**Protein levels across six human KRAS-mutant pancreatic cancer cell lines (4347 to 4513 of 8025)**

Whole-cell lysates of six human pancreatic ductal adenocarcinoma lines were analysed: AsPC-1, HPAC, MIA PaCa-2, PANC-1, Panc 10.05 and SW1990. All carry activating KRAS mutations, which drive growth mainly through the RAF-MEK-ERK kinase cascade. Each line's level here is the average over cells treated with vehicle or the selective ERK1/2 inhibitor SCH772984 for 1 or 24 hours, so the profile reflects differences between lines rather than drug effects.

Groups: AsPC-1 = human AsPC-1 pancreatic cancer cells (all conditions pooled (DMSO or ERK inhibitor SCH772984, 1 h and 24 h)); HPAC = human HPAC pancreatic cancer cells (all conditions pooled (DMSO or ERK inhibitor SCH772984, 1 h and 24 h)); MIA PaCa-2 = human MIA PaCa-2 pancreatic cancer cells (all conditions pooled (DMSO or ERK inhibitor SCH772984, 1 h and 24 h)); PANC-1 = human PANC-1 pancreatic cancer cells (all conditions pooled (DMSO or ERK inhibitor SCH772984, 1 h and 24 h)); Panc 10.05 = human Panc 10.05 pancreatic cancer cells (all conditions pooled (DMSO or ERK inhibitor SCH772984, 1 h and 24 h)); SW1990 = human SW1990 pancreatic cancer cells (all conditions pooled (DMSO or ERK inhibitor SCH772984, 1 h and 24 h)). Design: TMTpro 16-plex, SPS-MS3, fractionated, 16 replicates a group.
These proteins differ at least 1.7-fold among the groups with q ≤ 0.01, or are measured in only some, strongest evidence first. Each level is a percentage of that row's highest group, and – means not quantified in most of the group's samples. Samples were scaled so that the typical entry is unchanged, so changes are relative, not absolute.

| gene name | name | AsPC-1 | HPAC | MIA PaCa-2 | PANC-1 | Panc 10.05 | SW1990 |
| --- | --- | --- | --- | --- | --- | --- | --- |
| PEX2 | Peroxisome biogenesis factor 2 | 100 | 49 | – | 57 | 19 | 78 |
| NCAPG2 | Condensin-2 complex subunit G2 | 40 | 71 | 19 | 38 | 100 | 34 |
| AGO1 | Protein argonaute-1 | 19 | 100 | 79 | 40 | 44 | 55 |
| SIVA1 | Apoptosis regulatory protein Siva | 19 | 100 | 51 | 48 | – | 33 |
| HPGD | 15-hydroxyprostaglandin dehydrogenase [NAD(+)] | 100 | 87 | 8 | – | 17 | – |
| C18orf32 | UPF0729 protein C18orf32 | 100 | 24 | 83 | 19 | 29 | 22 |
| TANK | TRAF family member-associated NF-kappa-B activator | 100 | 27 | 19 | 58 | 26 | 38 |
| GRPEL2 | GrpE protein homolog 2, mitochondrial | 19 | – | 100 | 66 | – | 80 |
| CARD6 | Caspase recruitment domain-containing protein 6 | 19 | 100 | – | – | – | 29 |
| PTK7 | Inactive tyrosine-protein kinase 7 | – | 19 | 57 | 100 | – | 49 |
| LYN | Tyrosine-protein kinase Lyn | 24 | 55 | 46 | 26 | 100 | 19 |
| ATP5PB | ATP synthase peripheral stalk subunit b, mitochondrial | 72 | 33 | 100 | 44 | 69 | 19 |
| CLIC4 | Chloride intracellular channel protein 4 | 19 | 88 | 32 | 55 | 20 | 100 |
| AGO3 | Protein argonaute-3 | 100 | 54 | 19 | 82 | 36 | 44 |
| ACTR5 | Actin-related protein 5 | 100 | 31 | 62 | 81 | 19 | 94 |
| RAB11FIP5 | Rab11 family-interacting protein 5 | 38 | 19 | 20 | 24 | 23 | 100 |
| PLBD1 | Phospholipase B-like 1 | 97 | 98 | 68 | 43 | 100 | 19 |
| HEBP1 | Heme-binding protein 1 | 34 | 100 | 52 | 27 | 19 | 42 |
| CNPY4 | Protein canopy homolog 4 | 76 | 19 | 24 | 73 | – | 100 |
| NDUFAF3 | NADH dehydrogenase [ubiquinone] 1 alpha subcomplex assembly factor 3 | 47 | 40 | 80 | 100 | 19 | 23 |
| MKRN2 | E3 ubiquitin-protein ligase makorin-2 | 26 | 87 | 100 | 38 | 19 | 54 |
| PTGES2 | Prostaglandin E synthase 2 | 58 | 62 | 44 | 29 | 100 | 19 |
| DPH7 | Diphthine methyltransferase | 19 | 28 | 78 | – | 100 | 25 |
| GFPT1 | Glutamine--fructose-6-phosphate aminotransferase [isomerizing] 1 | 100 | 78 | 19 | 67 | 72 | 81 |
| C2CD5 | C2 domain-containing protein 5 | 19 | 64 | 100 | 32 | 80 | 24 |
| ACAD9 | Complex I assembly factor ACAD9, mitochondrial | 19 | 56 | 100 | 84 | 51 | 59 |
| PBK | Lymphokine-activated killer T-cell-originated protein kinase | 42 | 45 | 74 | 26 | 19 | 100 |
| MRM1 | rRNA methyltransferase 1, mitochondrial | 31 | 50 | 25 | 19 | 100 | 32 |
| WDR44 | WD repeat-containing protein 44 | 100 | 35 | 55 | 94 | 23 | 19 |
| C8orf82 | UPF0598 protein C8orf82 | 100 | 37 | 19 | 86 | 51 | 34 |
| PPP2R3A | Serine/threonine-protein phosphatase 2A regulatory subunit B'' subunit alpha | – | 63 | 19 | 45 | 76 | 100 |
| PYCR2 | Pyrroline-5-carboxylate reductase 2 | 56 | 19 | 50 | 100 | 26 | 45 |
| CYB5R3 | NADH-cytochrome b5 reductase 3 | 57 | 44 | 24 | 19 | 40 | 100 |
| FASTKD5 | FAST kinase domain-containing protein 5, mitochondrial | 49 | 19 | 100 | 23 | 41 | 33 |
| ZNF800 | Zinc finger protein 800 | 31 | 24 | 34 | 100 | 58 | 19 |
| TMED9 | Transmembrane emp24 domain-containing protein 9 | 31 | 50 | 19 | 40 | 26 | 100 |
| MED9 | Mediator of RNA polymerase II transcription subunit 9 | 100 | 99 | 43 | 40 | 76 | 19 |
| H2BC4/H2BC14/H2BC15/… | Histone H2B type 1-C/E/F/G/I | 57 | 39 | 100 | 19 | 57 | 79 |
| GSPT2 | Eukaryotic peptide chain release factor GTP-binding subunit ERF3B | 19 | 100 | 69 | 84 | 47 | 38 |
| S100A13 | Protein S100-A13 | 34 | 50 | 64 | 19 | 100 | 41 |
| CTPS1 | CTP synthase 1 | 19 | 37 | 34 | 100 | 22 | 37 |
| DDX50 | ATP-dependent RNA helicase DDX50 | 38 | 20 | 34 | 100 | 54 | 19 |
| ERO1B | ERO1-like protein beta | – | – | 19 | 100 | 24 | – |
| ZNF598 | E3 ubiquitin-protein ligase ZNF598 | 100 | 19 | 77 | 92 | 38 | 93 |
| SLC27A4 | Long-chain fatty acid transport protein 4 | 100 | 88 | 52 | 19 | 98 | 28 |
| ATP6V1D | V-type proton ATPase subunit D | 67 | 100 | 84 | 43 | 34 | 19 |
| MAN2C1 | Alpha-mannosidase 2C1 | 84 | 33 | 28 | 19 | 100 | 28 |
| ARMC9 | LisH domain-containing protein ARMC9 | – | 86 | 73 | 100 | 31 | 19 |
| PARVA | Alpha-parvin | 74 | 23 | 19 | 64 | 55 | 100 |
| MAGOHB | Protein mago nashi homolog 2 | 20 | 27 | 19 | 100 | 64 | 28 |
| RALGAPB | Ral GTPase-activating protein subunit beta | 30 | 100 | 51 | 19 | 27 | 40 |
| MAP1S | Microtubule-associated protein 1S | 42 | 19 | 53 | 31 | 45 | 100 |
| WDR26 | WD repeat-containing protein 26 | 19 | 29 | 81 | 63 | 47 | 100 |
| RPP38 | Ribonuclease P protein subunit p38 | 78 | 19 | 100 | 62 | 48 | 70 |
| PNP | Purine nucleoside phosphorylase | 34 | 48 | 35 | 19 | 60 | 100 |
| TMEM231 | Transmembrane protein 231 | – | – | 100 | 20 | 48 | – |
| FARSA | Phenylalanine--tRNA ligase alpha subunit | 47 | 21 | 100 | 20 | 43 | 82 |
| INF2 | Inverted formin-2 | 85 | 53 | 37 | 46 | 20 | 100 |
| RBX1 | E3 ubiquitin-protein ligase RBX1 | 56 | 20 | 100 | 46 | 38 | 43 |
| ATP2B4 | Plasma membrane calcium-transporting ATPase 4 | 57 | 100 | 63 | 24 | 24 | 20 |
| RAB43 | Ras-related protein Rab-43 | 28 | 100 | 33 | 45 | 23 | 20 |
| APOL1 | Apolipoprotein L1 | – | 15 | 100 | – | – | 6 |
| GALNT12 | Polypeptide N-acetylgalactosaminyltransferase 12 | 20 | 25 | – | – | – | 100 |
| UBE2D1/UBE2D4 | Ubiquitin-conjugating enzyme E2 D1 | 24 | 33 | 100 | 20 | 23 | 30 |
| NACA | Nascent polypeptide-associated complex subunit alpha, muscle-specific form | 70 | 51 | 20 | 27 | 47 | 100 |
| UMAD1 | UBAP1-MVB12-associated (UMA)-domain containing protein 1 | 82 | 100 | 20 | 87 | 48 | 20 |
| CBX2 | Chromobox protein homolog 2 | – | 16 | 14 | 23 | – | 100 |
| UROD | Uroporphyrinogen decarboxylase | 25 | 27 | 100 | 36 | 20 | 26 |
| ECHDC1 | Ethylmalonyl-CoA decarboxylase | 48 | 34 | 29 | 100 | 21 | 20 |
| PIGK | GPI-anchor transamidase | 89 | 61 | 49 | 56 | 20 | 100 |
| SNX9 | Sorting nexin-9 | 100 | 83 | 53 | 70 | 67 | 20 |
| MKI67 | Proliferation marker protein Ki-67 | 20 | 33 | 100 | 50 | 22 | 25 |
| JTB | Protein JTB | 73 | 72 | 20 | 53 | 20 | 100 |
| NKRF | NF-kappa-B-repressing factor | 65 | 39 | 72 | 100 | 94 | 20 |
| SARS2 | Serine--tRNA ligase, mitochondrial | 40 | 46 | 22 | 100 | 32 | 20 |
| NUDT12 | NAD-capped RNA hydrolase NUDT12 | 20 | 34 | 100 | 23 | 26 | – |
| TMEM201 | Transmembrane protein 201 | 27 | 100 | 31 | 38 | 74 | 20 |
| VAMP2 | Vesicle-associated membrane protein 2 | 100 | 27 | 97 | 51 | – | 20 |
| AK3 | GTP:AMP phosphotransferase AK3, mitochondrial | 40 | 100 | 25 | 20 | 70 | 52 |
| NT5C3A | Cytosolic 5'-nucleotidase 3A | 100 | 88 | 34 | 20 | 100 | 82 |
| NSUN4 | 5-cytosine rRNA methyltransferase NSUN4 | 57 | 51 | 100 | 93 | 20 | 21 |
| IGF1R | Insulin-like growth factor 1 receptor | 25 | 53 | 20 | 100 | 25 | – |
| RDX | Radixin | 22 | 20 | 40 | 51 | 85 | 100 |
| FMNL1 | Formin-like protein 1 | – | – | 43 | 20 | – | 100 |
| MICU1 | Calcium uptake protein 1, mitochondrial | 100 | 92 | 61 | 20 | 74 | 30 |
| GPRC5C | G-protein coupled receptor family C group 5 member C | 100 | – | – | 40 | – | 20 |
| EMC4 | ER membrane protein complex subunit 4 | 100 | 38 | 26 | 49 | 24 | 20 |
| HEXB | Beta-hexosaminidase subunit beta | 81 | 70 | 62 | 100 | 46 | 20 |
| TMEM184A | Transmembrane protein 184A | 20 | 36 | – | – | 100 | – |
| PPP1R11 | E3 ubiquitin-protein ligase PPP1R11 | 55 | 32 | 20 | 83 | 100 | 64 |
| MIDEAS | Mitotic deacetylase-associated SANT domain protein | 60 | 56 | 20 | 71 | 57 | 100 |
| RCN1 | Reticulocalbin-1 | 63 | 41 | 20 | 32 | 45 | 100 |
| TPD52 | Tumor protein D52 | 20 | 32 | 22 | 43 | 100 | 20 |
| CTC1 | CST complex subunit CTC1 | – | – | 20 | 100 | – | – |
| RPP25L | Ribonuclease P protein subunit p25-like protein | 70 | 51 | 88 | 100 | 20 | 86 |
| STK4 | Serine/threonine-protein kinase 4 | 100 | 20 | 49 | 37 | 80 | 52 |
| SLC9A7 | Sodium/hydrogen exchanger 7 | 49 | 43 | 29 | 100 | 20 | 93 |
| DCPS | m7GpppX diphosphatase | 100 | 44 | 20 | 54 | 31 | 23 |
| EEF1AKMT1 | EEF1A lysine methyltransferase 1 | – | – | 100 | 29 | 20 | 30 |
| CDK4 | Cyclin-dependent kinase 4 | 27 | 58 | 39 | 23 | 100 | 20 |
| ATP6V0A1 | V-type proton ATPase 116 kDa subunit a 1 | 100 | 35 | 34 | 66 | 20 | 80 |
| URGCP | Up-regulator of cell proliferation | 47 | 20 | 63 | 82 | 100 | 24 |
| MAP4K4 | Mitogen-activated protein kinase kinase kinase kinase 4 | 82 | 100 | 31 | 27 | 36 | 20 |
| ZNF787 | Zinc finger protein 787 | 52 | 52 | 99 | 100 | 65 | 20 |
| DNAJC19 | Mitochondrial import inner membrane translocase subunit TIM14 | 100 | 20 | 29 | 20 | 73 | 30 |
| ARAP2 | Arf-GAP with Rho-GAP domain, ANK repeat and PH domain-containing protein 2 | 20 | 22 | – | – | 20 | 100 |
| TTK | Dual specificity protein kinase TTK | 31 | 21 | 54 | 100 | 73 | 20 |
| SCAMP2 | Secretory carrier-associated membrane protein 2 | 53 | 26 | 20 | 35 | 100 | 50 |
| METTL15 | 12S rRNA N(4)-cytidine methyltransferase METTL15 | 68 | 64 | 93 | 26 | 100 | 20 |
| NDUFB4 | NADH dehydrogenase [ubiquinone] 1 beta subcomplex subunit 4 | 67 | 44 | 20 | 55 | 25 | 100 |
| GRK5 | G protein-coupled receptor kinase 5 | 100 | – | – | 20 | – | – |
| PPP1R12C | Protein phosphatase 1 regulatory subunit 12C | 55 | 100 | 55 | 80 | 20 | 81 |
| HINT3 | Adenosine 5'-monophosphoramidase HINT3 | 100 | 82 | 27 | 47 | 38 | 20 |
| ANP32E | Acidic leucine-rich nuclear phosphoprotein 32 family member E | 100 | 26 | 20 | 26 | 39 | 75 |
| STMN1 | Stathmin | 48 | 72 | 20 | 49 | 83 | 100 |
| CGGBP1 | CGG triplet repeat-binding protein 1 | 60 | 100 | 31 | 44 | 66 | 20 |
| COX15 | Heme A synthase COX15 | 36 | 42 | 72 | 100 | 68 | 20 |
| STAT1 | Signal transducer and activator of transcription 1-alpha/beta | 20 | 26 | 22 | 30 | 59 | 100 |
| MYL1/MYL3 | Myosin light chain 1/3, skeletal muscle isoform | 58 | 62 | 27 | 100 | 42 | 20 |
| STXBP2 | Syntaxin-binding protein 2 | 100 | 52 | – | 20 | 86 | 61 |
| SRF | Serum response factor | – | 20 | 100 | 31 | 38 | 28 |
| EHD1 | EH domain-containing protein 1 | 63 | 34 | 20 | 62 | 41 | 100 |
| EIF2S3/EIF2S3B | Eukaryotic translation initiation factor 2 subunit 3 | 24 | 20 | 28 | 28 | 55 | 100 |
| BLTP1 | Bridge-like lipid transfer protein family member 1 | – | 65 | 100 | – | 40 | 20 |
| ARHGEF7 | Rho guanine nucleotide exchange factor 7 | 30 | 84 | 46 | 20 | 48 | 100 |
| CCS | Copper chaperone for superoxide dismutase | 20 | 37 | 29 | 30 | 100 | 31 |
| FEM1B | Protein fem-1 homolog B | 55 | 32 | 61 | 100 | 20 | 25 |
| MPZL1 | Myelin protein zero-like protein 1 | 100 | 94 | 20 | 100 | 85 | 78 |
| PEX11B | Peroxisomal membrane protein 11B | 100 | 22 | 20 | 85 | 71 | 32 |
| RAB8B | Ras-related protein Rab-8B | 60 | 26 | 20 | 45 | 26 | 100 |
| RWDD2B | RWD domain-containing protein 2B | 23 | – | 100 | 59 | – | 20 |
| TEX10 | Testis-expressed protein 10 | 22 | 54 | 100 | 25 | 40 | 20 |
| ASF1A | Histone chaperone ASF1A | 20 | 31 | 69 | 100 | 22 | 38 |
| F8A1 | 40-kDa huntingtin-associated protein | 23 | 42 | 37 | 37 | 100 | 20 |
| FNTA | Protein farnesyltransferase/geranylgeranyltransferase type-1 subunit alpha | 86 | 100 | 44 | 20 | 90 | 84 |
| PRRC2A | Protein PRRC2A | 20 | 28 | 61 | 50 | 37 | 100 |
| PCDH7 | Protocadherin-7 | 17 | 100 | – | – | – | – |
| GMPR2 | GMP reductase 2 | 87 | 35 | 25 | 46 | 20 | 100 |
| NOL9 | Polynucleotide 5'-hydroxyl-kinase NOL9 | 64 | 20 | 100 | 55 | 23 | 40 |
| NUDT15 | Nucleotide triphosphate diphosphatase NUDT15 | 20 | 61 | 49 | 67 | 62 | 100 |
| IKBKG | NF-kappa-B essential modulator | 28 | 100 | 20 | 45 | 44 | 42 |
| PGGT1B | Geranylgeranyl transferase type-1 subunit beta | 100 | 81 | 36 | 20 | 50 | 61 |
| NMI | N-myc-interactor | 88 | 100 | 20 | 39 | 100 | 60 |
| EAF1 | ELL-associated factor 1 | – | 27 | 100 | – | 20 | – |
| PPP5C | Serine/threonine-protein phosphatase 5 | 35 | 33 | 23 | 20 | 30 | 100 |
| MALT1 | Mucosa-associated lymphoid tissue lymphoma translocation protein 1 | 44 | 25 | 52 | 41 | 20 | 100 |
| PTPN1 | Tyrosine-protein phosphatase non-receptor type 1 | 43 | 29 | 20 | 34 | 43 | 100 |
| ZBTB40 | Zinc finger and BTB domain-containing protein 40 | 97 | 100 | – | – | – | 20 |
| RNF135 | E3 ubiquitin-protein ligase RNF135 | 31 | 45 | – | 100 | 92 | 20 |
| GTF2H3 | General transcription factor IIH subunit 3 | 23 | 20 | 27 | 22 | 100 | 22 |
| SFT2D2 | Vesicle transport protein SFT2B | 54 | 24 | 44 | 100 | 20 | 29 |
| EHMT1 | Histone-lysine N-methyltransferase EHMT1 | 52 | 79 | 100 | 20 | 40 | 55 |
| UBE2O | (E3-independent) E2 ubiquitin-conjugating enzyme | 20 | 36 | 100 | 85 | 72 | 58 |
| WDR37 | WD repeat-containing protein 37 | 100 | 37 | 20 | 28 | 32 | 23 |
| FIGNL1 | Fidgetin-like protein 1 | 41 | 49 | 100 | 35 | 28 | 20 |
| POLR2M | DNA-directed RNA polymerase II subunit GRINL1A | 100 | 20 | 40 | 21 | 52 | 41 |
| NADSYN1 | Glutamine-dependent NAD(+) synthetase | 37 | 38 | 20 | 100 | 26 | 96 |
| SNRPB2 | U2 small nuclear ribonucleoprotein B'' | 30 | 20 | 61 | 25 | 56 | 100 |
| UQCR10 | Cytochrome b-c1 complex subunit 9 | 73 | 41 | 100 | 20 | 97 | 65 |
| PGLS | 6-phosphogluconolactonase | 52 | 20 | 25 | 20 | 39 | 100 |
| SRSF3 | Serine/arginine-rich splicing factor 3 | 65 | 58 | 100 | 90 | 20 | 26 |
| TMPO | Lamina-associated polypeptide 2, isoform alpha | 83 | 100 | 36 | 20 | 62 | 33 |
| SLC35B2 | Adenosine 3'-phospho 5'-phosphosulfate transporter 1 | 68 | 55 | 20 | 100 | 88 | 32 |
| PNN | Pinin | 47 | 45 | 83 | 67 | 20 | 100 |
| WASH3P/WASH2P/WASHC1 | Putative WAS protein family homolog 3 | 100 | 60 | 20 | 70 | 59 | 34 |
| MYG1 | MYG1 exonuclease | 100 | 39 | 20 | 32 | 57 | 52 |
| MED7 | Mediator of RNA polymerase II transcription subunit 7 | 20 | 100 | 91 | – | – | 74 |